# Lysine acetylation sites in human HAP1 cells lacking class I HDACs, expressing catalytically inactive HDACs, or treated with MS-275 (1 to 130 of 3127)

HAP1 is a near-haploid human cell line used for genetic knockouts. These cells either lacked HDAC1, HDAC2, HDAC3 or HDAC8, or expressed a catalytically inactive copy of one of these enzymes from the AAVS1 safe-harbour locus, with or without the endogenous gene still present. Wild-type cells were also treated for 6 or 24 hours with 3 µM MS-275 (entinostat), an inhibitor that mainly targets HDAC1, HDAC2 and HDAC3. Acetyl-lysine peptides were enriched with an antibody from digests of whole-cell lysates and quantified by TMTpro isobaric labelling in three multiplexed sets linked by a shared reference sample.

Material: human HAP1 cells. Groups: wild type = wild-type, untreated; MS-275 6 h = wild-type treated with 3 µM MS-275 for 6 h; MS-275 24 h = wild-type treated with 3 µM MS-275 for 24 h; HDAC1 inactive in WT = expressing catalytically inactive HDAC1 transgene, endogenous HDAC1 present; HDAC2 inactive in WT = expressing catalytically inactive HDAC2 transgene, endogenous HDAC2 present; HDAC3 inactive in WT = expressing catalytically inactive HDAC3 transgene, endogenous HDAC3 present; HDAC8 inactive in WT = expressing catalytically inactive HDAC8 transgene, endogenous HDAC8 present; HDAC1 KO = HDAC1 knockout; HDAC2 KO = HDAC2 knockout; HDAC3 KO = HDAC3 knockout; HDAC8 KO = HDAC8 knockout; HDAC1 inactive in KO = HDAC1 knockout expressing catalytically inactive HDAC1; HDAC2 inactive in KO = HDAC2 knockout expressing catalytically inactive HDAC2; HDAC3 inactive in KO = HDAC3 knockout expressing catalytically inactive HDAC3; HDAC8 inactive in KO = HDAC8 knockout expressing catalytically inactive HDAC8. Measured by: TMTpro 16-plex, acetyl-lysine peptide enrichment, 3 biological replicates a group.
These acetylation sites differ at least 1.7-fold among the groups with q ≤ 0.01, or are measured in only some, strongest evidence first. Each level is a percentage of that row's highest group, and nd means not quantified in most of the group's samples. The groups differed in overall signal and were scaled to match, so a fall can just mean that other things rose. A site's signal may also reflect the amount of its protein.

Gene,Residue,Accession,Protein,wild type,MS-275 6 h,MS-275 24 h,HDAC1 inactive in WT,HDAC2 inactive in WT,HDAC3 inactive in WT,HDAC8 inactive in WT,HDAC1 KO,HDAC2 KO,HDAC3 KO,HDAC8 KO,HDAC1 inactive in KO,HDAC2 inactive in KO,HDAC3 inactive in KO,HDAC8 inactive in KO
SERPINB9,K96,P50453,Serpin B9,47,48,100,50,39,35,76,46,3,33,44,40,5,36,30
HMGN5,K131,P82970,High mobility group nucleosome-binding domain-containing protein 5,8,7,6,24,8,19,6,6,7,4,5,100,13,4,31
MTA2,K592,O94776,Metastasis-associated protein MTA2,7,35,100,31,31,8,6,5,5,6,5,27,39,7,6
KRT8,K101,P05787,"Keratin, type II cytoskeletal 8",9,8,12,7,6,27,9,11,6,100,23,8,8,87,16
KRT8,K108,P05787,"Keratin, type II cytoskeletal 8",11,11,14,8,10,30,10,13,7,100,25,11,9,93,16
HDAC2,K439,Q92769,Histone deacetylase 2,49,62,97,38,100,42,43,54,7,34,42,47,79,39,33
KRT8,K8,P05787,"Keratin, type II cytoskeletal 8",11,10,15,6,7,28,7,14,7,98,26,7,8,100,16
FIGNL2,K323,A6NMB9,Fidgetin-like protein 2,11,9,9,9,7,30,13,19,9,87,66,10,10,100,59
KRT8,K11,P05787,"Keratin, type II cytoskeletal 8",12,13,17,7,9,34,9,15,9,96,24,11,10,100,18
KRT8,K130,P05787,"Keratin, type II cytoskeletal 8",14,15,20,8,10,32,11,21,11,94,34,9,9,100,21
NCOR1,K1412,O75376,Nuclear receptor corepressor 1,12,86,100,13,14,55,13,10,11,16,10,12,13,64,12
H2BC1,K22,Q96A08,Histone H2B type 1-A,16,15,100,11,12,16,33,7,6,28,9,17,12,14,9
KRT8,K122,P05787,"Keratin, type II cytoskeletal 8",11,12,16,10,11,26,10,15,12,100,34,10,11,97,22
HDAC2,K462,Q92769,Histone deacetylase 2,67,59,53,52,100,64,60,70,10,50,60,71,70,49,49
RBM20,K434,Q5T481,RNA-binding protein 20,13,14,28,11,16,83,14,37,13,67,64,16,51,100,73
HDAC1,K220,Q13547,Histone deacetylase 1,46,44,41,100,36,54,42,15,71,56,49,92,55,65,62
ALX4,K42,Q9H161,Homeobox protein aristaless-like 4,31,28,17,100,80,72,7,61,45,14,50,74,79,20,81
CRYM,K286,Q14894,Ketimine reductase mu-crystallin,29,32,44,25,28,18,100,16,50,14,9,26,16,11,8
RCOR1,K14,Q9UKL0,REST corepressor 1,16,57,100,32,32,17,15,14,14,15,14,30,36,18,15
CRABP2,K83,P29373,Cellular retinoic acid-binding protein 2,18,21,33,14,11,41,13,25,15,100,32,14,18,80,73
HDAC1,K412,Q13547,Histone deacetylase 1,25,32,40,92,21,28,23,13,29,27,25,100,30,29,33
CANX,K537,P27824,Calnexin,20,21,19,31,19,32,21,20,22,30,19,100,26,29,55
HDAC2,K67,Q92769,Histone deacetylase 2,68,67,72,54,100,56,70,90,16,53,68,57,59,52,48
BCORL1,K1437,Q5H9F3,BCL-6 corepressor-like protein 1,6,25,100,18,11,11,5,5,4,6,4,9,13,7,7
S100A11,K103,P31949,Protein S100-A11,45,40,44,60,85,43,24,29,11,63,57,46,64,100,48
TPM2,K48,P07951,Tropomyosin beta chain,21,19,21,22,24,28,24,57,21,52,63,40,28,97,100
FOXA1,K270,P55317,Hepatocyte nuclear factor 3-alpha,45,51,35,78,74,30,66,40,70,18,37,100,66,17,40
H2BC3,K21,P33778,Histone H2B type 1-B,18,20,100,13,10,24,20,10,9,39,15,11,13,54,12
ITM2A,K46,O43736,Integral membrane protein 2A,27,25,18,30,32,13,32,33,100,10,22,50,12,9,16
HDAC2,K474,Q92769,Histone deacetylase 2,89,92,93,68,56,99,79,100,17,76,78,70,21,82,63
CUX1,K852,P39880,Homeobox protein cut-like 1,31,39,47,66,80,34,27,21,44,14,16,73,100,15,22
SMAP1,K12,Q8IYB5,Stromal membrane-associated protein 1,91,84,100,94,85,75,77,80,71,17,78,78,78,13,51
ZNF609,K651,O15014,Zinc finger protein 609,16,37,100,25,24,16,13,14,11,14,13,24,31,15,16
RBPJ,K21,Q06330,Recombining binding protein suppressor of hairless,15,17,22,15,13,27,13,14,13,100,12,14,17,78,21
NES,K120,P48681,Nestin,29,29,36,24,23,41,32,50,31,70,63,44,44,100,51
MYH6,K1326,P13533,Myosin-6,13,23,100,28,19,15,12,9,9,14,11,17,35,16,13
SP110,K199,Q9HB58,Sp110 nuclear body protein,46,44,47,99,100,28,45,23,69,23,17,84,87,42,25
CRABP2,K87,P29373,Cellular retinoic acid-binding protein 2,18,19,27,14,11,33,13,21,15,100,31,14,19,71,50
BCL9L,K275,Q86UU0,B-cell CLL/lymphoma 9-like protein,22,20,23,22,19,36,20,23,15,80,38,21,20,96,100
HSP90AB1,K247,P08238,Heat shock protein HSP 90-beta,18,15,14,28,14,35,16,19,15,25,19,100,28,21,64
ZNF217,K853,O75362,Zinc finger protein 217,11,39,100,23,20,15,11,11,11,17,10,16,23,19,12
TMSB4X,K26,P62328,Thymosin beta-4,32,35,49,25,23,46,34,37,20,93,48,29,31,100,45
HMGN5,K253,P82970,High mobility group nucleosome-binding domain-containing protein 5,30,33,28,48,38,40,29,32,48,22,31,100,35,19,45
HOXD8,K12,P13378,Homeobox protein Hox-D8,19,27,46,45,60,29,28,20,32,16,25,56,100,22,26
H2BC4,K6,P62807,Histone H2B type 1-C/E/F/G/I,14,30,100,30,22,18,12,10,10,14,11,23,27,16,15
HCLS1,K123,P14317,Hematopoietic lineage cell-specific protein,44,41,37,32,61,25,23,23,23,88,52,25,27,100,78
HMGN5,K158,P82970,High mobility group nucleosome-binding domain-containing protein 5,30,33,25,48,41,41,26,27,41,20,28,100,28,22,45
HCLS1,K223,P14317,Hematopoietic lineage cell-specific protein,45,43,41,29,58,28,23,22,24,99,51,23,23,100,79
CANX,K531,P27824,Calnexin,24,26,22,35,23,42,26,26,28,37,24,100,33,30,63
HDAC1,K66,Q13547,Histone deacetylase 1,48,53,48,92,35,42,45,17,100,56,53,79,55,56,64
FMNL2,K470,Q96PY5,Formin-like protein 2,21,17,16,22,19,40,17,18,17,100,15,24,25,61,22
HDAC2,K478,Q92769,Histone deacetylase 2,57,56,100,38,38,57,51,63,8,43,50,44,12,60,38
CRABP2,K99,P29373,Cellular retinoic acid-binding protein 2,22,23,30,18,16,40,18,22,17,100,32,20,23,76,55
SERPINH1,K283,P50454,Serpin H1,24,26,21,21,20,38,27,32,30,100,28,21,23,73,36
CCND2,K45,P30279,G1/S-specific cyclin-D2,42,37,63,82,89,31,25,25,39,31,29,82,100,37,45
SERPINH1,K250,P50454,Serpin H1,29,30,26,23,24,40,31,32,31,100,34,22,24,85,40
TRIM71,K634,Q2Q1W2,E3 ubiquitin-protein ligase TRIM71,26,21,28,24,25,35,26,23,19,100,34,24,23,73,34
SERPINH1,K35,P50454,Serpin H1,33,33,24,24,24,39,47,49,33,98,42,20,24,100,57
MACROH2A2,K304,Q9P0M6,Core histone macro-H2A.2,34,32,32,53,68,37,41,41,65,100,20,71,71,98,48
SERPINH1,K332,P50454,Serpin H1,27,30,25,24,22,34,32,35,29,100,33,21,23,73,39
ZNF185,K313,O15231,Zinc finger protein 185,20,23,29,36,40,18,29,57,65,32,31,100,51,30,33
ARID3B,K306,Q8IVW6,AT-rich interactive domain-containing protein 3B,39,38,43,26,30,52,38,46,32,100,68,28,35,96,58
NFIB,K321,O00712,Nuclear factor 1 B-type,39,31,29,90,93,33,42,26,70,16,25,92,100,19,35
HOXC6,K221,P09630,Homeobox protein Hox-C6,20,20,23,19,61,14,12,11,12,66,32,11,15,100,72
BCL11B,K686,Q9C0K0,B-cell lymphoma/leukemia 11B,50,54,58,72,81,33,43,29,35,16,17,68,100,20,24
SERPINH1,K319,P50454,Serpin H1,28,26,24,22,19,35,31,30,30,100,30,20,22,76,34
SERPINH1,K151,P50454,Serpin H1,27,30,22,20,21,44,35,33,32,100,38,21,20,86,38
MAGED1,K79,Q9Y5V3,Melanoma-associated antigen D1,57,51,39,57,41,13,45,49,35,100,45,37,33,88,72
NES,K259,P48681,Nestin,28,28,35,20,20,40,26,48,30,71,67,43,44,100,48
NAV3,K482,Q8IVL0,Neuron navigator 3,98,97,67,97,57,79,77,100,98,33,75,75,28,31,91
FKBP9,K441,O95302,Peptidyl-prolyl cis-trans isomerase FKBP9,88,94,86,100,96,68,82,21,90,59,83,30,92,59,78
NES,K74,P48681,Nestin,29,30,43,22,20,41,31,56,33,74,68,53,44,100,54
SERPINH1,K160,P50454,Serpin H1,40,40,34,29,30,47,40,38,37,100,41,31,34,96,48
BCHE,K595,P06276,Cholinesterase,29,27,42,68,82,35,39,36,39,40,31,99,100,44,25
HMGA2,K26,P52926,High mobility group protein HMGI-C,23,39,100,40,28,47,16,21,12,51,30,27,52,62,39
BASP1,K57,P80723,Brain acid soluble protein 1,27,28,34,37,25,43,29,25,19,21,19,100,35,16,62
GPC3,K340,P51654,Glypican-3,58,61,56,30,22,100,45,78,30,64,100,53,31,47,72
INA,K290,Q16352,Alpha-internexin,28,27,100,24,30,24,34,32,30,76,40,27,41,78,40
ANXA1,K97,P04083,Annexin A1,55,57,75,79,88,43,44,28,54,79,40,25,27,100,34
GPC3,K80,P51654,Glypican-3,42,44,57,27,19,100,32,53,22,64,74,44,26,43,58
HDAC2,K221,Q92769,Histone deacetylase 2,64,64,62,59,100,68,66,74,24,61,67,62,70,66,50
H2BC15,K6,Q99877,Histone H2B type 1-N,24,32,100,36,25,39,27,18,17,21,18,53,46,27,23
CANX,K300,P27824,Calnexin,29,31,28,37,30,44,31,30,34,41,30,100,37,35,60
STARD9,K570,Q9P2P6,StAR-related lipid transfer protein 9,29,40,100,26,18,62,29,20,16,49,27,18,21,55,36
RBPMS,K6,Q93062,RNA-binding protein with multiple splicing,42,29,26,26,23,61,31,28,18,100,31,20,30,100,37
HDAC2,K144,Q92769,Histone deacetylase 2,77,83,83,67,66,74,86,100,29,71,80,74,40,65,60
ZNF609,K157,O15014,Zinc finger protein 609,23,47,100,41,35,29,21,18,15,23,18,33,46,28,24
NFIA,K276,Q12857,Nuclear factor 1,47,52,44,78,81,38,52,29,75,16,25,92,100,19,34
HMGA2,K90,P52926,High mobility group protein HMGI-C,31,49,100,41,31,52,23,28,19,61,37,31,52,81,44
H2BC26,K6,Q8N257,Histone H2B type 3-B,18,20,100,28,17,32,21,12,12,16,12,45,33,21,20
ILF2,K364,Q12905,Interleukin enhancer-binding factor 2,45,36,35,24,23,53,29,24,18,81,21,22,50,100,34
EIF5A,K47,P63241,Eukaryotic translation initiation factor 5A-1,30,26,26,21,25,54,33,16,16,64,20,19,27,100,24
ANXA1,K287,P04083,Annexin A1,48,49,68,73,85,33,41,24,52,90,39,25,22,100,32
N4BP2,K817,Q86UW6,NEDD4-binding protein 2,47,44,33,24,27,80,27,32,17,100,28,20,30,80,37
TMSB4X,K39,P62328,Thymosin beta-4,44,47,67,40,37,55,46,48,29,100,65,46,44,97,54
FOXA1,K160,P55317,Hepatocyte nuclear factor 3-alpha,56,43,32,89,84,37,64,36,65,21,35,100,82,23,46
MAMLD1,K685,Q13495,Mastermind-like domain-containing protein 1,31,31,36,61,62,28,34,38,44,18,39,100,63,26,24
HDAC2,K75,Q92769,Histone deacetylase 2,65,62,66,64,100,66,71,82,29,65,68,70,70,65,54
HDAC1,K10,Q13547,Histone deacetylase 1,55,58,45,98,32,54,55,12,100,58,60,91,63,51,69
PRDM2,K690,Q13029,PR domain zinc finger protein 2,21,38,100,32,35,28,21,22,22,29,24,31,41,35,27
BCAP31,K72,P51572,B-cell receptor-associated protein 31,33,32,34,31,28,31,37,77,83,43,65,100,38,41,81
SAMHD1,K11,Q9Y3Z3,Deoxynucleoside triphosphate triphosphohydrolase SAMHD1,37,55,100,43,36,30,30,26,30,20,24,39,52,24,34
PRKCSH,K185,P14314,Glucosidase 2 subunit beta,26,27,26,35,25,33,28,29,33,30,30,100,33,27,55
SERPINH1,K380,P50454,Serpin H1,33,33,25,26,25,43,32,39,36,100,36,26,30,83,43
ARHGDIA,K43,P52565,Rho GDP-dissociation inhibitor 1,52,52,50,69,57,41,56,46,50,28,47,100,47,24,51
FKBP3,K94,Q00688,Peptidyl-prolyl cis-trans isomerase FKBP3,39,39,42,56,41,42,41,40,45,32,37,100,45,31,62
MLLT3,K283,P42568,Protein AF-9,22,28,100,46,38,18,22,19,20,18,30,45,72,23,25
KIF4A,K593,O95239,Chromosome-associated kinesin KIF4A,23,48,100,38,34,31,20,18,18,21,20,30,33,31,24
STMN1,K53,P16949,Stathmin,78,73,68,96,81,43,73,53,76,32,60,100,68,30,65
ANXA1,K281,P04083,Annexin A1,43,43,50,61,69,38,39,27,44,77,37,26,34,100,37
CTNNA1,K193,P35221,Catenin alpha-1,41,34,35,25,26,61,24,43,22,97,48,26,66,100,57
ARID3B,K120,Q8IVW6,AT-rich interactive domain-containing protein 3B,33,53,96,32,29,69,30,30,21,87,36,27,50,100,49
HMGB3,K161,O15347,High mobility group protein B3,57,56,50,64,60,47,53,90,100,41,100,90,61,33,80
STMN1,K80,P16949,Stathmin,76,81,75,88,75,40,79,68,100,34,62,68,58,22,56
SERPINH1,K213,P50454,Serpin H1,30,26,26,23,22,36,31,39,33,100,34,24,30,96,45
SMARCD3,K321,Q6STE5,SWI/SNF-related matrix-associated actin-dependent regulator of chromatin subfamily D member 3,59,60,46,77,78,43,55,67,80,28,73,100,74,35,48
ANXA1,K262,P04083,Annexin A1,50,48,63,73,79,44,48,29,48,81,39,32,34,100,35
IGFN1,K226,Q86VF2,Immunoglobulin-like and fibronectin type III domain-containing protein 1,19,38,100,41,32,29,17,15,14,24,14,29,51,24,20
NES,K808,P48681,Nestin,33,36,44,31,29,52,33,60,38,78,62,45,51,100,67
PUM1,K255,Q14671,Pumilio homolog 1,55,41,42,37,30,65,28,28,19,100,33,19,41,89,44
HMGA2,K74,P52926,High mobility group protein HMGI-C,42,47,61,46,39,85,24,33,18,79,53,41,69,100,62
NCOR2,K1273,Q9Y618,Nuclear receptor corepressor 2,31,89,95,40,32,78,30,23,24,56,25,31,35,100,32
MT1X,K43,P80297,Metallothionein-1X,73,68,100,51,50,47,62,43,50,26,45,46,43,19,37
ZC3HAV1L,K291,Q96H79,Zinc finger CCCH-type antiviral protein 1-like,53,57,46,57,72,55,44,52,68,28,84,56,100,30,56
PRKACB,K343,P22694,cAMP-dependent protein kinase catalytic subunit beta,33,25,43,30,20,85,45,23,21,24,20,100,53,45,34
MT1X,K25,P80297,Metallothionein-1X,70,55,100,52,49,44,62,41,46,23,35,37,38,17,32
VIM,K334,P08670,Vimentin,44,45,44,40,36,43,41,56,43,82,59,39,40,100,51
NCOR1,K852,O75376,Nuclear receptor corepressor 1,29,43,44,28,26,78,28,26,22,37,25,25,24,100,31
GPC3,K394,P51654,Glypican-3,63,66,60,33,24,93,50,80,35,67,100,56,32,49,69
SERPINH1,K296,P50454,Serpin H1,36,40,37,34,32,46,38,44,39,100,41,40,35,91,51

Acetylation of corepressor-complex subunits (RCOR1 K14, MTA2 K592, BCORL1 K1437) and of histone H2B sites peaks after 24 h of MS-275, which fits the known targeting of HDAC1/2-containing complexes. Sites on HDAC1 and HDAC2 themselves are low in the matching knockouts, suggesting these levels track protein amount. Except for HDAC2 K474, they are highest where the inactive transgene is expressed. Several keratin 8 sites and CRABP2 K83 are highest in HDAC3-knockout cells and in knockout cells carrying inactive HDAC3; the second line was built on the first, so the two share a clonal background.